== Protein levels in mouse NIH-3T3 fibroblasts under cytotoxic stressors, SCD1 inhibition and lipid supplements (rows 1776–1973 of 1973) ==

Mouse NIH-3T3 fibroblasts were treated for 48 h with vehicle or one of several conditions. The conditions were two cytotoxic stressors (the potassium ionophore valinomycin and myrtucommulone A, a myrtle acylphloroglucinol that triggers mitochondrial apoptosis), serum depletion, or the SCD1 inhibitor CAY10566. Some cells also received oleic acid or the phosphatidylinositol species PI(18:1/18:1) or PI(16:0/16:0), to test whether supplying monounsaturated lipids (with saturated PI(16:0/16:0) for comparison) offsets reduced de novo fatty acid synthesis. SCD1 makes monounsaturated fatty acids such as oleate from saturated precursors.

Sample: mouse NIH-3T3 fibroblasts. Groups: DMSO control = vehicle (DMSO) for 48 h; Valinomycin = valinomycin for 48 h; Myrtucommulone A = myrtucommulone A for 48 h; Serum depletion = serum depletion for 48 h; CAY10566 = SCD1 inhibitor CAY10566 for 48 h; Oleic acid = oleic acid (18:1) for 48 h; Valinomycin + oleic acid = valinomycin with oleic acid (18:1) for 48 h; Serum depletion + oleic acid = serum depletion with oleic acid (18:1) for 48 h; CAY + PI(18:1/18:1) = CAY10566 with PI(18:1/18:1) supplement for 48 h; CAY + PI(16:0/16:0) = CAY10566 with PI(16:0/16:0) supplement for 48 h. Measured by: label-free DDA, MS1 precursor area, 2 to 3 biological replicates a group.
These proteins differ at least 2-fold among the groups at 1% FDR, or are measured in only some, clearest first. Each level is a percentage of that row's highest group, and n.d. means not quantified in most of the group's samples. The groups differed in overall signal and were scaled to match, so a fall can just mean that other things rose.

symbol,DMSO control,Valinomycin,Myrtucommulone A,Serum depletion,CAY10566,Oleic acid,Valinomycin + oleic acid,Serum depletion + oleic acid,CAY + PI(18:1/18:1),CAY + PI(16:0/16:0)
Znf512,n.d.,n.d.,n.d.,100,n.d.,n.d.,n.d.,36,66,n.d.
Ftl1,56,63,100,64,58,47,62,56,77,36
Ilvbl,67,52,100,75,n.d.,97,n.d.,71,35,47
Rad21,89,40,34,63,77,77,44,82,100,64
Myh10,76,64,48,70,100,56,45,71,72,82
Dhx30,n.d.,n.d.,n.d.,n.d.,n.d.,n.d.,100,n.d.,n.d.,28
Safb2,28,n.d.,100,n.d.,n.d.,n.d.,76,n.d.,n.d.,88
Dlst,52,72,60,78,50,83,56,91,100,58
Eps15l1,67,36,n.d.,89,n.d.,100,n.d.,74,n.d.,69
Zfp2,n.d.,67,100,n.d.,50,n.d.,99,28,n.d.,n.d.
Gps1,95,100,94,64,47,46,92,80,93,88
Elp2,35,n.d.,n.d.,45,64,58,44,100,90,96
Itgb5,72,41,30,93,n.d.,n.d.,n.d.,39,100,66
Fam114a2,n.d.,n.d.,n.d.,100,n.d.,n.d.,n.d.,35,n.d.,n.d.
Tgfbr3,31,n.d.,n.d.,53,n.d.,n.d.,n.d.,100,n.d.,n.d.
Atad3a,68,n.d.,n.d.,37,36,n.d.,n.d.,100,71,48
Sms,51,59,78,43,100,55,57,83,70,38
Psme3ip1,39,76,100,69,41,35,n.d.,n.d.,38,n.d.
Api5,65,57,48,46,77,43,100,49,48,68
Cpsf7,100,68,n.d.,77,40,81,78,46,41,79
Tax1bp3,53,65,73,96,54,87,57,100,34,53
Snw1,74,100,49,85,80,95,84,51,76,87
Naca,53,100,64,61,66,41,85,49,48,51
Stat6,33,41,n.d.,100,n.d.,n.d.,35,n.d.,49,n.d.
Kif3b,51,60,n.d.,100,n.d.,60,76,34,54,41
Mix23,52,57,100,47,54,59,68,51,50,47
Atp1b3,89,59,87,93,44,97,71,100,73,56
Vps35,63,80,79,75,48,58,100,79,61,60
Srpk1,71,n.d.,n.d.,39,67,88,79,47,98,100
Phb1,61,48,60,87,70,51,58,78,80,100
Eif5a,52,93,57,46,84,50,100,43,56,63
Elp1,45,55,100,42,58,44,n.d.,56,58,80
Ascc1,56,51,n.d.,41,n.d.,n.d.,n.d.,100,42,n.d.
Fdx2,n.d.,n.d.,31,100,32,32,n.d.,n.d.,n.d.,n.d.
Ube4b,n.d.,n.d.,n.d.,n.d.,n.d.,100,n.d.,n.d.,32,71
Nln,n.d.,34,n.d.,100,n.d.,n.d.,n.d.,n.d.,n.d.,n.d.
Psme2,n.d.,38,100,41,n.d.,n.d.,n.d.,40,n.d.,n.d.
Ogfr,n.d.,n.d.,87,34,87,46,n.d.,38,100,n.d.
Rplp0,93,83,67,68,64,50,79,73,94,100
Gprc5a,69,n.d.,n.d.,40,n.d.,n.d.,100,n.d.,95,86
Cmpk1,77,76,84,80,63,95,100,83,47,68
Cyc1,93,49,57,94,63,79,51,100,94,100
Lima1,69,67,49,90,92,100,82,93,64,77
Lemd3,41,n.d.,n.d.,100,n.d.,n.d.,n.d.,n.d.,41,64
Eif3h,49,100,77,42,49,68,78,55,82,75
Htra2,42,43,n.d.,38,100,52,n.d.,66,33,89
Mrpl45,66,n.d.,n.d.,38,n.d.,n.d.,n.d.,93,100,42
Atf1,41,100,45,56,65,72,90,46,71,86
Sart1,42,76,100,78,69,94,79,57,60,78
Pkn2,38,40,95,39,n.d.,100,n.d.,75,54,n.d.
Pofut1,84,n.d.,n.d.,60,44,100,n.d.,71,56,55
Ywhab,61,74,100,73,47,65,86,68,47,61
Trmt1,34,n.d.,47,33,38,100,n.d.,n.d.,58,90
Fam168a,n.d.,n.d.,34,n.d.,n.d.,100,88,n.d.,34,n.d.
Rps28,55,100,70,45,59,52,84,46,57,62
Tnrc6b,66,43,100,72,62,78,59,66,83,62
Sf3b6,55,n.d.,59,n.d.,n.d.,n.d.,n.d.,n.d.,100,39
Mrps27,n.d.,n.d.,n.d.,100,n.d.,n.d.,n.d.,n.d.,32,57
Sh3gl1,37,100,69,84,50,78,65,43,55,58
Far1,98,n.d.,n.d.,47,64,n.d.,n.d.,37,100,47
Tlk2,57,n.d.,n.d.,34,n.d.,n.d.,n.d.,47,73,100
Prmt3,66,100,95,41,57,43,63,48,76,81
Caprin1,67,100,76,59,80,62,77,48,68,74
Actg1,69,73,62,61,35,100,56,69,41,81
Igf2bp3,53,56,61,100,91,64,54,52,54,47
Sacm1l,100,n.d.,n.d.,45,n.d.,n.d.,n.d.,88,62,46
Bloc1s2,n.d.,100,73,43,n.d.,n.d.,70,n.d.,45,n.d.
Actr1b,36,72,54,98,100,n.d.,n.d.,40,72,48
Aprt,61,96,44,64,100,66,59,61,72,71
Ado,82,n.d.,n.d.,100,34,82,55,44,36,64
Ech1,81,77,43,67,65,76,n.d.,100,n.d.,88
Pcyox1,76,n.d.,41,89,n.d.,n.d.,n.d.,100,54,n.d.
Gemin5,n.d.,78,n.d.,43,n.d.,100,n.d.,37,45,45
Rnps1,67,65,100,66,72,88,97,47,58,71
Qtrt1,38,n.d.,100,n.d.,n.d.,60,n.d.,n.d.,n.d.,n.d.
Tpm1,42,64,58,44,91,49,100,73,69,47
Lbr,72,70,41,54,61,73,100,58,62,57
Nes,38,n.d.,n.d.,39,83,39,n.d.,42,100,87
Fhl3,n.d.,n.d.,n.d.,100,n.d.,n.d.,n.d.,n.d.,n.d.,39
Nfya,44,n.d.,96,45,100,n.d.,n.d.,43,57,71
Gba1,n.d.,n.d.,n.d.,37,n.d.,n.d.,n.d.,100,n.d.,n.d.
Pttg1ip,64,63,51,57,41,52,100,64,54,56
Clip1,34,83,n.d.,100,76,66,63,34,70,60
Strn,69,43,n.d.,68,33,100,n.d.,66,37,64
Plscr3,38,n.d.,100,46,n.d.,n.d.,n.d.,56,49,40
Srsf1,62,89,100,66,91,76,74,68,50,64
Amdhd2,46,n.d.,n.d.,76,n.d.,100,n.d.,89,42,67
Ppp4c,55,40,100,46,48,n.d.,n.d.,51,42,36
Uqcrh,69,n.d.,n.d.,60,49,100,n.d.,50,42,37
Pfn2,35,n.d.,n.d.,74,n.d.,68,n.d.,100,n.d.,n.d.
Arl14ep,99,64,n.d.,50,57,79,n.d.,35,100,46
Ranbp3,46,56,97,46,100,79,82,69,61,63
Creld2,48,67,61,88,63,94,100,78,79,79
Nisch,n.d.,100,86,69,94,n.d.,90,41,60,68
Cdk1,99,n.d.,n.d.,88,46,100,n.d.,39,76,44
Axl,n.d.,n.d.,37,100,n.d.,n.d.,n.d.,n.d.,35,n.d.
Magoh,63,92,68,69,66,100,95,50,62,68
Plin3,65,58,100,70,48,73,69,67,53,51
Iars2,89,41,38,58,39,n.d.,100,64,n.d.,83
Nt5c3b,100,n.d.,51,41,45,n.d.,n.d.,64,38,n.d.
Arf6,79,49,57,65,67,100,49,67,89,n.d.
Clmp,n.d.,n.d.,n.d.,100,n.d.,n.d.,n.d.,n.d.,36,n.d.
Ufm1,42,87,78,91,72,n.d.,100,71,50,55
Vcan,50,68,78,58,100,66,50,58,67,64
Ptges2,49,54,100,37,n.d.,58,n.d.,98,n.d.,56
Procr,n.d.,n.d.,68,n.d.,60,45,100,39,61,64
Mob4,n.d.,60,n.d.,43,54,n.d.,n.d.,100,n.d.,n.d.
Acsl1,100,n.d.,n.d.,67,n.d.,n.d.,n.d.,n.d.,n.d.,43
Ndufb4,100,n.d.,n.d.,79,n.d.,n.d.,n.d.,80,n.d.,42
Pef1,n.d.,37,n.d.,n.d.,60,n.d.,n.d.,96,100,60
2310022B05Rik,74,84,n.d.,95,85,100,n.d.,43,42,65
Usp47,89,n.d.,n.d.,46,100,n.d.,81,38,41,52
Ube2z,100,67,51,89,48,67,66,43,51,90
Vps52,n.d.,n.d.,n.d.,65,n.d.,40,n.d.,100,n.d.,n.d.
Nomo1,47,100,40,65,n.d.,45,66,73,74,62
Lclat1,85,n.d.,n.d.,52,n.d.,62,64,80,100,41
Necap2,46,48,n.d.,56,74,97,100,99,n.d.,68
Nt5c,43,n.d.,100,n.d.,n.d.,64,n.d.,100,49,38
Bloc1s5,n.d.,n.d.,n.d.,37,n.d.,n.d.,100,n.d.,n.d.,n.d.
Galnt2,98,87,92,87,n.d.,44,84,54,44,100
Ap2a2,100,n.d.,n.d.,88,n.d.,44,n.d.,68,77,50
Emc8,n.d.,n.d.,n.d.,40,n.d.,52,81,48,100,53
Metap2,43,63,100,48,71,45,74,41,47,67
Coil,83,46,n.d.,48,100,n.d.,n.d.,87,95,n.d.
Sephs1,82,73,50,91,56,100,48,79,73,77
Tbc1d17,100,40,n.d.,81,n.d.,n.d.,43,69,n.d.,45
P2rx4,n.d.,n.d.,n.d.,41,n.d.,n.d.,n.d.,100,n.d.,n.d.
Praf2,65,n.d.,100,65,n.d.,90,n.d.,97,62,43
Diablo,99,n.d.,n.d.,98,n.d.,n.d.,n.d.,43,100,86
Rpp30,100,n.d.,n.d.,n.d.,45,n.d.,n.d.,53,56,57
Hibch,73,n.d.,51,41,n.d.,n.d.,n.d.,40,100,78
Bckdk,n.d.,n.d.,n.d.,84,n.d.,44,n.d.,100,n.d.,n.d.
Ybx1,68,100,83,54,70,72,83,46,58,63
2410004B18Rik,59,95,100,63,64,84,78,75,63,42
Rps10,62,79,81,47,63,69,100,55,70,69
Nabp2,n.d.,n.d.,n.d.,63,100,n.d.,n.d.,51,48,39
Psma4,55,97,88,76,71,77,100,46,66,97
IntS13,n.d.,n.d.,100,39,68,n.d.,n.d.,n.d.,n.d.,54
Rps7,100,72,41,69,59,92,57,73,92,89
Rps25,100,66,52,66,88,95,78,40,76,77
S100a4,84,64,77,100,43,72,48,97,67,68
Relb,n.d.,n.d.,n.d.,74,n.d.,n.d.,n.d.,100,n.d.,42
Rdh10,n.d.,n.d.,n.d.,42,n.d.,n.d.,n.d.,100,n.d.,n.d.
Plrg1,80,43,n.d.,94,n.d.,n.d.,n.d.,74,50,100
Dlg1,68,51,46,n.d.,n.d.,100,76,89,n.d.,n.d.
Cltb,70,73,49,58,66,86,100,59,94,55
U2af1,57,69,100,49,60,51,76,47,49,66
Atp5f1e,87,47,63,100,87,n.d.,55,88,70,n.d.
Exosc5,100,50,n.d.,42,95,59,68,71,65,63
Eif2b1,100,52,n.d.,64,50,61,69,78,44,n.d.
Scaf1,62,n.d.,n.d.,n.d.,n.d.,n.d.,n.d.,n.d.,41,100
Yy1,41,49,n.d.,86,42,100,n.d.,n.d.,n.d.,n.d.
Slc25a11,46,n.d.,n.d.,70,n.d.,100,n.d.,56,48,44
Hint1,58,81,49,55,70,81,100,57,55,65
Ctsb,78,50,81,100,85,56,50,75,92,69
Prkar2a,56,66,97,n.d.,50,46,100,43,63,59
Mia2,n.d.,100,90,42,n.d.,n.d.,n.d.,58,63,49
Apbb1ip,79,90,79,47,80,90,100,61,69,62
Sars1,63,89,48,58,100,48,55,63,77,65
Ptgs2,42,66,55,45,100,53,49,61,70,79
Cpped1,42,n.d.,n.d.,n.d.,100,47,n.d.,53,n.d.,n.d.
Arpp19,47,68,65,51,100,78,46,48,68,64
Sf1,75,85,45,53,89,78,100,71,64,77
Srp68,58,68,57,78,49,56,100,87,84,80
Rbm5,82,n.d.,n.d.,n.d.,43,100,n.d.,n.d.,n.d.,n.d.
Nudcd2,90,n.d.,n.d.,82,48,n.d.,n.d.,100,47,n.d.
Acad8,n.d.,n.d.,n.d.,100,46,n.d.,n.d.,46,n.d.,n.d.
Ifi30,100,48,n.d.,78,44,n.d.,n.d.,42,73,58
Lsm7,100,59,50,82,68,63,n.d.,48,48,84
Ppp1r14b,43,76,76,50,61,70,100,59,50,52
Epdr1,70,78,n.d.,75,n.d.,100,67,56,67,44
Eif4enif1,n.d.,n.d.,100,43,n.d.,n.d.,n.d.,n.d.,n.d.,n.d.
Zfhx3,84,76,53,61,58,88,67,46,100,100
Nup54,n.d.,n.d.,n.d.,n.d.,48,n.d.,100,n.d.,n.d.,n.d.
Polr1a,47,n.d.,n.d.,63,n.d.,n.d.,n.d.,59,100,48
Cstf1,56,n.d.,100,71,95,64,49,92,78,66
Tsfm,54,n.d.,n.d.,100,88,n.d.,n.d.,82,85,46
Mrpl18,92,44,44,73,80,81,n.d.,87,63,100
Ttc33,46,67,n.d.,n.d.,n.d.,n.d.,n.d.,100,n.d.,n.d.
Ccz1,n.d.,n.d.,n.d.,n.d.,52,n.d.,n.d.,100,52,44
Pum1,70,72,83,52,n.d.,n.d.,100,48,n.d.,n.d.
Mrpl55,57,n.d.,n.d.,100,n.d.,n.d.,n.d.,54,55,45
C1qbp,57,53,66,100,50,52,83,76,78,87
Gltp,91,48,47,52,72,100,60,67,67,64
Rps20,71,76,54,46,95,73,100,47,60,59
Dusp3,n.d.,92,100,n.d.,n.d.,n.d.,n.d.,n.d.,n.d.,48
Custos,46,n.d.,n.d.,86,52,100,n.d.,n.d.,49,83
Tmem59,74,n.d.,n.d.,56,n.d.,n.d.,n.d.,100,49,n.d.
Farp1,50,83,84,51,79,70,100,53,57,60
Papss2,60,73,100,49,58,47,92,64,63,54
Rpl36,100,69,46,59,81,83,57,67,76,76
Kif15,n.d.,n.d.,n.d.,45,n.d.,100,n.d.,n.d.,n.d.,n.d.
Soat1,n.d.,100,n.d.,46,n.d.,n.d.,n.d.,n.d.,n.d.,n.d.
Setd7,50,100,n.d.,n.d.,n.d.,n.d.,n.d.,52,n.d.,n.d.
Fer,71,92,84,60,74,72,100,47,66,96
H2az2,96,55,48,69,100,98,65,80,91,88
Dpm1,63,85,99,60,n.d.,84,100,92,68,49
Ndufa10,72,54,52,70,50,100,n.d.,99,69,54